Title: Human SKOV-3 ovarian cancer cell monolayers grown in standard medium or in two malignant ascites fluids

SKOV-3 is an ovarian cancer cell line. Here it was grown as monolayers in either standard cell culture medium or cell-free malignant ascites from two ovarian cancer patients, and then profiled by label-free proteomics. Ascites is the fluid that builds up in the peritoneal cavity in advanced ovarian cancer. It is rich in plasma proteins, growth factors and cytokines, so it gives a more native setting than standard medium.

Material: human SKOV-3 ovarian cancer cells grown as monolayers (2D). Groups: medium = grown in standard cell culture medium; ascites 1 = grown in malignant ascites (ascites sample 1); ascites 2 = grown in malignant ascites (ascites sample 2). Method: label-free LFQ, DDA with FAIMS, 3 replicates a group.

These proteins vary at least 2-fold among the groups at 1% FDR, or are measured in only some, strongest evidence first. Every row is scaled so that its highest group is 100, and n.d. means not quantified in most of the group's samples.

gene,accession,medium,ascites 1,ascites 2
THBS1,P07996,100,21,35
CCN2,P29279,100,32,23
LAMC2,Q13753,37,100,54
NDRG1,Q92597,40,100,65
PLIN2,Q99541,n.d.,100,37
TGM2,P21980,45,90,100
DHFR,P00374,79,42,100
ETHE1,O95571,100,78,38
VCAN,P13611,100,36,82
PLAUR,Q03405,38,100,48
FBLN1,P23142,46,97,100
LIMCH1,Q9UPQ0,100,31,78
CDCP1,Q9H5V8,45,100,61
AJUBA,Q96IF1,100,42,60
HSPG2,P98160,100,45,68
ITPR3,Q14573,49,95,100
PHLDB1,Q86UU1,100,46,58
F3,P13726,48,100,44
NUSAP1,Q9BXS6,100,43,65
NDUFS4,O43181,100,37,n.d.
AXL,P30530,100,47,47
CCN1,O00622,100,43,n.d.
ITGA2,P17301,n.d.,100,49
COL6A2,P12110,43,100,60
IGFBP3,P17936,100,n.d.,42
TPM2,P07951,100,44,n.d.
JUN,P05412,62,100,50
CTSL,P07711,49,100,54
CHCHD5,Q9BSY4,49,100,n.d.

Few proteins differ among the three conditions. Transglutaminase 2, NDRG1, perilipin-2, laminin gamma-2 and the urokinase receptor are higher in cells grown in ascites, and perilipin-2 was not detected in cells grown in medium. The matricellular proteins thrombospondin-1, CCN1 and CCN2 and the receptor AXL peak in medium-grown cells. Some ascites-high proteins such as fibulin-1 are abundant in body fluids, so part of their signal may be fluid protein carried over on the cells. The two ascites fluids came from different patients.